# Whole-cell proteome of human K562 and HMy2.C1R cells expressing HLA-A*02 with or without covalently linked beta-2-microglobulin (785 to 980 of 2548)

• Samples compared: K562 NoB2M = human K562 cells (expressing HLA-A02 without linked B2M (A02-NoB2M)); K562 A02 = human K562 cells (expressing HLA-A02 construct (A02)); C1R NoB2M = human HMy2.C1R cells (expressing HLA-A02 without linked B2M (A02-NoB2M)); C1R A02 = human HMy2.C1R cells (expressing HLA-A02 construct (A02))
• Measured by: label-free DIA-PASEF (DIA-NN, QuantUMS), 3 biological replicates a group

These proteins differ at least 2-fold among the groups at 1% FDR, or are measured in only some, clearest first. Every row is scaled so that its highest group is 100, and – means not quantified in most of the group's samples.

DNAJC13: K562 NoB2M = 39, K562 A02 = 39, C1R NoB2M = 100, C1R A02 = 97; RAI14: K562 NoB2M = 82, K562 A02 = 100, C1R NoB2M = 27, C1R A02 = –; NIPSNAP1: K562 NoB2M = 28, K562 A02 = 37, C1R NoB2M = 100, C1R A02 = 77; SELENOH: K562 NoB2M = 67, K562 A02 = 100, C1R NoB2M = 40, C1R A02 = 34; CORO2A: K562 NoB2M = 76, K562 A02 = 100, C1R NoB2M = 32, C1R A02 = 39; INF2: K562 NoB2M = 37, K562 A02 = 39, C1R NoB2M = 100, C1R A02 = 78; RAB9A: K562 NoB2M = 34, K562 A02 = 36, C1R NoB2M = 100, C1R A02 = 70; ASB6: K562 NoB2M = 53, K562 A02 = 25, C1R NoB2M = 66, C1R A02 = 100.
ZNF22: K562 NoB2M = 84, K562 A02 = 100, C1R NoB2M = 41, C1R A02 = 33; DCPS: K562 NoB2M = 35, K562 A02 = 37, C1R NoB2M = 100, C1R A02 = 92; RXRA: K562 NoB2M = 35, K562 A02 = 29, C1R NoB2M = 95, C1R A02 = 100; MAPDA: K562 NoB2M = 85, K562 A02 = 100, C1R NoB2M = 35, C1R A02 = 28; NPRL3: K562 NoB2M = 40, K562 A02 = 35, C1R NoB2M = 100, C1R A02 = 99; DDT: K562 NoB2M = 37, K562 A02 = 44, C1R NoB2M = 100, C1R A02 = 88; RIT1: K562 NoB2M = 19, K562 A02 = 40, C1R NoB2M = 100, C1R A02 = 77; DIPK2A: K562 NoB2M = 40, K562 A02 = 32, C1R NoB2M = 93, C1R A02 = 100.
HYCC1: K562 NoB2M = 89, K562 A02 = 100, C1R NoB2M = 29, C1R A02 = 36; FRMD4A: K562 NoB2M = 26, K562 A02 = –, C1R NoB2M = 100, C1R A02 = 67; SCLY: K562 NoB2M = 35, K562 A02 = 40, C1R NoB2M = 100, C1R A02 = 87; WRN: K562 NoB2M = 100, K562 A02 = 75, C1R NoB2M = 35, C1R A02 = 48; AMOTL1: K562 NoB2M = 84, K562 A02 = 100, C1R NoB2M = 35, C1R A02 = 32; DIAPH3: K562 NoB2M = 91, K562 A02 = 100, C1R NoB2M = 36, C1R A02 = 57; CDCA8: K562 NoB2M = 100, K562 A02 = 99, C1R NoB2M = 35, C1R A02 = 63; PPP1R2: K562 NoB2M = 32, K562 A02 = 48, C1R NoB2M = 100, C1R A02 = 71.
SUOX: K562 NoB2M = 100, K562 A02 = 75, C1R NoB2M = 19, C1R A02 = 22; ATAD1: K562 NoB2M = 44, K562 A02 = 34, C1R NoB2M = 100, C1R A02 = 84; NME4: K562 NoB2M = 31, K562 A02 = 31, C1R NoB2M = 100, C1R A02 = 72; NOL3: K562 NoB2M = –, K562 A02 = 30, C1R NoB2M = 100, C1R A02 = 89; DHCR24: K562 NoB2M = 63, K562 A02 = 25, C1R NoB2M = 79, C1R A02 = 100; COMMD8: K562 NoB2M = 34, K562 A02 = 38, C1R NoB2M = 100, C1R A02 = 99; ATR: K562 NoB2M = 52, K562 A02 = 38, C1R NoB2M = 82, C1R A02 = 100; NUP214: K562 NoB2M = 100, K562 A02 = 93, C1R NoB2M = 41, C1R A02 = 45.
ECI2: K562 NoB2M = 100, K562 A02 = 97, C1R NoB2M = 37, C1R A02 = 39; NUDT4B: K562 NoB2M = 100, K562 A02 = 100, C1R NoB2M = 35, C1R A02 = 41; DHX37: K562 NoB2M = 43, K562 A02 = 38, C1R NoB2M = 86, C1R A02 = 100; SIPA1L3: K562 NoB2M = 29, K562 A02 = 25, C1R NoB2M = 85, C1R A02 = 100; GYS1: K562 NoB2M = 41, K562 A02 = 40, C1R NoB2M = 100, C1R A02 = 84; LIMK1: K562 NoB2M = 25, K562 A02 = 29, C1R NoB2M = 100, C1R A02 = 78; RNF170: K562 NoB2M = 96, K562 A02 = 100, C1R NoB2M = 49, C1R A02 = 35; LCP1: K562 NoB2M = 31, K562 A02 = 44, C1R NoB2M = 100, C1R A02 = 94.
ITM2A: K562 NoB2M = 65, K562 A02 = 19, C1R NoB2M = 63, C1R A02 = 100; C2CD5: K562 NoB2M = 39, K562 A02 = 47, C1R NoB2M = 97, C1R A02 = 100; GRAP2: K562 NoB2M = 32, K562 A02 = 100, C1R NoB2M = 87, C1R A02 = 56; TRMT2A: K562 NoB2M = 100, K562 A02 = 99, C1R NoB2M = 37, C1R A02 = 37; MAP2K3: K562 NoB2M = 29, K562 A02 = 35, C1R NoB2M = 100, C1R A02 = 76; ZKSCAN8: K562 NoB2M = 97, K562 A02 = 100, C1R NoB2M = 40, C1R A02 = 36; BID: K562 NoB2M = 39, K562 A02 = 38, C1R NoB2M = 100, C1R A02 = 94; KIAA0513: K562 NoB2M = 100, K562 A02 = 98, C1R NoB2M = 29, C1R A02 = –.
APOL2: K562 NoB2M = 43, K562 A02 = 35, C1R NoB2M = 100, C1R A02 = 86; F13A1: K562 NoB2M = 26, K562 A02 = 22, C1R NoB2M = 63, C1R A02 = 100; SSH1: K562 NoB2M = –, K562 A02 = 23, C1R NoB2M = 100, C1R A02 = 58; SARS1: K562 NoB2M = 75, K562 A02 = 100, C1R NoB2M = 46, C1R A02 = 35; DAPK2: K562 NoB2M = 29, K562 A02 = 37, C1R NoB2M = 100, C1R A02 = 85; FXN: K562 NoB2M = 87, K562 A02 = 100, C1R NoB2M = 35, C1R A02 = 37; NPM3: K562 NoB2M = 43, K562 A02 = 36, C1R NoB2M = 86, C1R A02 = 100; PHACTR2: K562 NoB2M = 33, K562 A02 = 29, C1R NoB2M = 75, C1R A02 = 100.
HPS3: K562 NoB2M = 40, K562 A02 = 35, C1R NoB2M = 96, C1R A02 = 100; BIRC5: K562 NoB2M = 100, K562 A02 = 95, C1R NoB2M = 34, C1R A02 = 60; ESS2: K562 NoB2M = 100, K562 A02 = 71, C1R NoB2M = 35, C1R A02 = 43; RAB32: K562 NoB2M = 71, K562 A02 = 100, C1R NoB2M = 48, C1R A02 = 37; TRMT5: K562 NoB2M = 100, K562 A02 = 94, C1R NoB2M = 39, C1R A02 = 40; RTN4: K562 NoB2M = 91, K562 A02 = 100, C1R NoB2M = 34, C1R A02 = 35; HMCES: K562 NoB2M = 97, K562 A02 = 100, C1R NoB2M = 49, C1R A02 = 35; CACUL1: K562 NoB2M = 35, K562 A02 = 38, C1R NoB2M = 100, C1R A02 = 100.
BRPF3: K562 NoB2M = 100, K562 A02 = 74, C1R NoB2M = 19, C1R A02 = 35; HSPH1: K562 NoB2M = 49, K562 A02 = 38, C1R NoB2M = 76, C1R A02 = 100; SPTBN1: K562 NoB2M = 40, K562 A02 = 48, C1R NoB2M = 100, C1R A02 = 99; WASL: K562 NoB2M = 94, K562 A02 = 100, C1R NoB2M = 38, C1R A02 = 29; ATRX: K562 NoB2M = 43, K562 A02 = 33, C1R NoB2M = 90, C1R A02 = 100; PREPL: K562 NoB2M = 90, K562 A02 = 100, C1R NoB2M = 38, C1R A02 = 43; IFITM3: K562 NoB2M = 100, K562 A02 = 93, C1R NoB2M = 33, C1R A02 = 36; VPS28: K562 NoB2M = 90, K562 A02 = 100, C1R NoB2M = 38, C1R A02 = 36.
CLCN3: K562 NoB2M = 100, K562 A02 = 86, C1R NoB2M = 35, C1R A02 = 39; NEU1: K562 NoB2M = 100, K562 A02 = 84, C1R NoB2M = 28, C1R A02 = 35; EIF4ENIF1: K562 NoB2M = 37, K562 A02 = 36, C1R NoB2M = 96, C1R A02 = 100; GNB1L: K562 NoB2M = 100, K562 A02 = 76, C1R NoB2M = 34, C1R A02 = 34; ELAC1: K562 NoB2M = 30, K562 A02 = 29, C1R NoB2M = 100, C1R A02 = 90; APPL1: K562 NoB2M = 39, K562 A02 = 43, C1R NoB2M = 100, C1R A02 = 91; BCKDHA: K562 NoB2M = 40, K562 A02 = 37, C1R NoB2M = 100, C1R A02 = 98; CHML: K562 NoB2M = 100, K562 A02 = 83, C1R NoB2M = 37, C1R A02 = 35.
CPS1: K562 NoB2M = 85, K562 A02 = 100, C1R NoB2M = 20, C1R A02 = 30; SNX19: K562 NoB2M = 35, K562 A02 = 37, C1R NoB2M = 100, C1R A02 = 73; ABCD3: K562 NoB2M = 46, K562 A02 = 39, C1R NoB2M = 89, C1R A02 = 100; FANCB: K562 NoB2M = 95, K562 A02 = 100, C1R NoB2M = 36, C1R A02 = 46; HDAC7: K562 NoB2M = 41, K562 A02 = 38, C1R NoB2M = 100, C1R A02 = 74; GUSB: K562 NoB2M = 61, K562 A02 = 100, C1R NoB2M = 48, C1R A02 = 26; RGS10: K562 NoB2M = 42, K562 A02 = 38, C1R NoB2M = 100, C1R A02 = 95; TMX3: K562 NoB2M = 29, K562 A02 = 39, C1R NoB2M = 100, C1R A02 = 82.
RBM12B: K562 NoB2M = 98, K562 A02 = 100, C1R NoB2M = 40, C1R A02 = 39; DDHD1: K562 NoB2M = 41, K562 A02 = 35, C1R NoB2M = 100, C1R A02 = 94; LGMN: K562 NoB2M = 92, K562 A02 = 100, C1R NoB2M = 72, C1R A02 = 25; UBE4B: K562 NoB2M = 100, K562 A02 = 93, C1R NoB2M = 40, C1R A02 = 52; FAM8A1: K562 NoB2M = 98, K562 A02 = 100, C1R NoB2M = 34, C1R A02 = 31; MAP7: K562 NoB2M = 75, K562 A02 = 100, C1R NoB2M = 22, C1R A02 = –; NHERF1: K562 NoB2M = 41, K562 A02 = 38, C1R NoB2M = 100, C1R A02 = 95; TM6SF1: K562 NoB2M = 21, K562 A02 = 43, C1R NoB2M = 100, C1R A02 = 65.
HS2ST1: K562 NoB2M = 37, K562 A02 = 46, C1R NoB2M = 100, C1R A02 = 94; KPNA3: K562 NoB2M = 40, K562 A02 = 32, C1R NoB2M = 79, C1R A02 = 100; CPNE8: K562 NoB2M = 43, K562 A02 = 37, C1R NoB2M = 87, C1R A02 = 100; DNAJB14: K562 NoB2M = 29, K562 A02 = 27, C1R NoB2M = 80, C1R A02 = 100; ATP1A1: K562 NoB2M = 40, K562 A02 = 40, C1R NoB2M = 100, C1R A02 = 97; OTUD6B: K562 NoB2M = 100, K562 A02 = 99, C1R NoB2M = 37, C1R A02 = 40; IRAG2: K562 NoB2M = 35, K562 A02 = 39, C1R NoB2M = 100, C1R A02 = 58; APIP: K562 NoB2M = 85, K562 A02 = 100, C1R NoB2M = 36, C1R A02 = 34.
SPC24: K562 NoB2M = 100, K562 A02 = 82, C1R NoB2M = 36, C1R A02 = 53; DNAJB2: K562 NoB2M = 43, K562 A02 = 40, C1R NoB2M = 100, C1R A02 = 84; H6PD: K562 NoB2M = 38, K562 A02 = 77, C1R NoB2M = 100, C1R A02 = 63; STIM1: K562 NoB2M = 86, K562 A02 = 100, C1R NoB2M = 51, C1R A02 = 42; BUD23: K562 NoB2M = 57, K562 A02 = 37, C1R NoB2M = 88, C1R A02 = 100; HECW2: K562 NoB2M = 26, K562 A02 = 33, C1R NoB2M = 100, C1R A02 = 38; HEATR5B: K562 NoB2M = 39, K562 A02 = 38, C1R NoB2M = 100, C1R A02 = 86; NR2F6: K562 NoB2M = 94, K562 A02 = 100, C1R NoB2M = 39, C1R A02 = 36.
ATXN7L3B: K562 NoB2M = 100, K562 A02 = 59, C1R NoB2M = 22, C1R A02 = 30; ZNF644: K562 NoB2M = 42, K562 A02 = 34, C1R NoB2M = 90, C1R A02 = 100; KNSTRN: K562 NoB2M = 100, K562 A02 = 100, C1R NoB2M = 33, C1R A02 = 76; NAV1: K562 NoB2M = 99, K562 A02 = 100, C1R NoB2M = 33, C1R A02 = 36; ABHD6: K562 NoB2M = 32, K562 A02 = 31, C1R NoB2M = 100, C1R A02 = 75; RUFY3: K562 NoB2M = 68, K562 A02 = 100, C1R NoB2M = 39, C1R A02 = 36; RFESD: K562 NoB2M = 100, K562 A02 = 79, C1R NoB2M = 10, C1R A02 = 15; HIBADH: K562 NoB2M = 86, K562 A02 = 100, C1R NoB2M = 55, C1R A02 = 41.
SLAIN2: K562 NoB2M = 97, K562 A02 = 100, C1R NoB2M = 44, C1R A02 = 41; HPS6: K562 NoB2M = 40, K562 A02 = 34, C1R NoB2M = 100, C1R A02 = 92; CA13: K562 NoB2M = 77, K562 A02 = 100, C1R NoB2M = 23, C1R A02 = 30; MAPK6: K562 NoB2M = 39, K562 A02 = 53, C1R NoB2M = 82, C1R A02 = 100; FLYWCH2: K562 NoB2M = 35, K562 A02 = 42, C1R NoB2M = 100, C1R A02 = 82; MANEA: K562 NoB2M = 37, K562 A02 = 31, C1R NoB2M = 100, C1R A02 = 78; RASA3: K562 NoB2M = 84, K562 A02 = 100, C1R NoB2M = 47, C1R A02 = 27; TMEM63B: K562 NoB2M = 92, K562 A02 = 100, C1R NoB2M = 18, C1R A02 = 23.
PHYH: K562 NoB2M = 33, K562 A02 = 40, C1R NoB2M = 100, C1R A02 = 98; DST: K562 NoB2M = 33, K562 A02 = 30, C1R NoB2M = 77, C1R A02 = 100; STOM: K562 NoB2M = 43, K562 A02 = 39, C1R NoB2M = 95, C1R A02 = 100; JAK1: K562 NoB2M = 37, K562 A02 = 40, C1R NoB2M = 100, C1R A02 = 83; ACTN4: K562 NoB2M = 75, K562 A02 = 100, C1R NoB2M = 38, C1R A02 = 35; CDKN2C: K562 NoB2M = 39, K562 A02 = 51, C1R NoB2M = 100, C1R A02 = 82; MICAL1: K562 NoB2M = 38, K562 A02 = 47, C1R NoB2M = 100, C1R A02 = 94; GOPC: K562 NoB2M = 57, K562 A02 = 35, C1R NoB2M = 100, C1R A02 = 88.
BCL9: K562 NoB2M = 36, K562 A02 = 39, C1R NoB2M = 88, C1R A02 = 100; RABEP2: K562 NoB2M = 41, K562 A02 = 44, C1R NoB2M = 100, C1R A02 = 90; PRNP: K562 NoB2M = 31, K562 A02 = 38, C1R NoB2M = 100, C1R A02 = 71; DGKH: K562 NoB2M = 37, K562 A02 = 37, C1R NoB2M = 100, C1R A02 = 87; NAGA: K562 NoB2M = 34, K562 A02 = 56, C1R NoB2M = 100, C1R A02 = 91; ECHS1: K562 NoB2M = 88, K562 A02 = 100, C1R NoB2M = 39, C1R A02 = 39; ECI1: K562 NoB2M = 61, K562 A02 = 100, C1R NoB2M = 48, C1R A02 = 33; NDRG1: K562 NoB2M = 36, K562 A02 = 100, C1R NoB2M = 76, C1R A02 = 56.
CARS1: K562 NoB2M = 86, K562 A02 = 100, C1R NoB2M = 58, C1R A02 = 41; SLC39A3: K562 NoB2M = 100, K562 A02 = 63, C1R NoB2M = 37, C1R A02 = 32; SRGAP2: K562 NoB2M = 86, K562 A02 = 100, C1R NoB2M = 46, C1R A02 = 41; SYNGR3: K562 NoB2M = –, K562 A02 = 26, C1R NoB2M = 100, C1R A02 = 68; COMMD1: K562 NoB2M = 35, K562 A02 = 40, C1R NoB2M = 99, C1R A02 = 100; MRC2: K562 NoB2M = 29, K562 A02 = 100, C1R NoB2M = –, C1R A02 = –; USP47: K562 NoB2M = 100, K562 A02 = 92, C1R NoB2M = 41, C1R A02 = 42; ACOT13: K562 NoB2M = 87, K562 A02 = 100, C1R NoB2M = 37, C1R A02 = 35.
CTDP1: K562 NoB2M = 40, K562 A02 = 38, C1R NoB2M = 93, C1R A02 = 100; REEP5: K562 NoB2M = 42, K562 A02 = 41, C1R NoB2M = 87, C1R A02 = 100; RBM5: K562 NoB2M = 100, K562 A02 = 82, C1R NoB2M = 36, C1R A02 = 44; CLCC1: K562 NoB2M = 100, K562 A02 = 89, C1R NoB2M = 38, C1R A02 = 40; KCTD18: K562 NoB2M = 31, K562 A02 = 24, C1R NoB2M = 90, C1R A02 = 100; SPC25: K562 NoB2M = 100, K562 A02 = 85, C1R NoB2M = 34, C1R A02 = 48; TES: K562 NoB2M = 59, K562 A02 = 100, C1R NoB2M = 49, C1R A02 = 37; UBE2L3: K562 NoB2M = 100, K562 A02 = 98, C1R NoB2M = 39, C1R A02 = 39.
SLC4A2: K562 NoB2M = 100, K562 A02 = 66, C1R NoB2M = 33, C1R A02 = 31; AGPAT3: K562 NoB2M = 38, K562 A02 = 38, C1R NoB2M = 100, C1R A02 = 61; EHD4: K562 NoB2M = 54, K562 A02 = 39, C1R NoB2M = 95, C1R A02 = 100; WNK1: K562 NoB2M = 46, K562 A02 = 43, C1R NoB2M = 100, C1R A02 = 96; GGPS1: K562 NoB2M = 61, K562 A02 = 100, C1R NoB2M = 31, C1R A02 = 30; CTNNA1: K562 NoB2M = 100, K562 A02 = 94, C1R NoB2M = 41, C1R A02 = 53; STAT3: K562 NoB2M = 40, K562 A02 = 47, C1R NoB2M = 92, C1R A02 = 100; PACSIN3: K562 NoB2M = 79, K562 A02 = 100, C1R NoB2M = 42, C1R A02 = 36.
RHOG: K562 NoB2M = 88, K562 A02 = 100, C1R NoB2M = 53, C1R A02 = 40; ZCCHC3: K562 NoB2M = 99, K562 A02 = 100, C1R NoB2M = 41, C1R A02 = 48; TSC22D2: K562 NoB2M = 95, K562 A02 = 100, C1R NoB2M = 42, C1R A02 = 38; ZNF654: K562 NoB2M = 40, K562 A02 = 35, C1R NoB2M = 98, C1R A02 = 100; MARS1: K562 NoB2M = 90, K562 A02 = 100, C1R NoB2M = 46, C1R A02 = 43; TMX2: K562 NoB2M = 100, K562 A02 = 40, C1R NoB2M = 52, C1R A02 = 62; FLNA: K562 NoB2M = 83, K562 A02 = 100, C1R NoB2M = 46, C1R A02 = 43; RAPGEF1: K562 NoB2M = 39, K562 A02 = 39, C1R NoB2M = 100, C1R A02 = 86.
KBTBD2: K562 NoB2M = 100, K562 A02 = 84, C1R NoB2M = 31, C1R A02 = 33; XPNPEP3: K562 NoB2M = 49, K562 A02 = 39, C1R NoB2M = 82, C1R A02 = 100; TRIM38: K562 NoB2M = 66, K562 A02 = 100, C1R NoB2M = 42, C1R A02 = 37; ZNF768: K562 NoB2M = 81, K562 A02 = 100, C1R NoB2M = 47, C1R A02 = 37; MEF2A: K562 NoB2M = 13, K562 A02 = 26, C1R NoB2M = 100, C1R A02 = 91; BCOR: K562 NoB2M = 100, K562 A02 = 82, C1R NoB2M = 34, C1R A02 = 30; BAG4: K562 NoB2M = 97, K562 A02 = 100, C1R NoB2M = 38, C1R A02 = 44; LAPTM5: K562 NoB2M = 94, K562 A02 = 27, C1R NoB2M = 86, C1R A02 = 100.
IQSEC1: K562 NoB2M = 49, K562 A02 = 41, C1R NoB2M = 100, C1R A02 = 76; NADK: K562 NoB2M = 37, K562 A02 = 34, C1R NoB2M = 100, C1R A02 = 64; ANKFY1: K562 NoB2M = 100, K562 A02 = 98, C1R NoB2M = 40, C1R A02 = 36; RB1CC1: K562 NoB2M = 100, K562 A02 = 80, C1R NoB2M = 36, C1R A02 = 39; RYBP: K562 NoB2M = 99, K562 A02 = 100, C1R NoB2M = 33, C1R A02 = 35; SPAG5: K562 NoB2M = 100, K562 A02 = 93, C1R NoB2M = 38, C1R A02 = 68; FAM120A: K562 NoB2M = 45, K562 A02 = 43, C1R NoB2M = 100, C1R A02 = 88; DDX10: K562 NoB2M = 52, K562 A02 = 43, C1R NoB2M = 93, C1R A02 = 100.
DNPEP: K562 NoB2M = 43, K562 A02 = 54, C1R NoB2M = 100, C1R A02 = 89; TPK1: K562 NoB2M = 31, K562 A02 = 47, C1R NoB2M = 100, C1R A02 = 94; MTCH2: K562 NoB2M = 100, K562 A02 = 98, C1R NoB2M = 43, C1R A02 = 39; PMM1: K562 NoB2M = 47, K562 A02 = 36, C1R NoB2M = 88, C1R A02 = 100.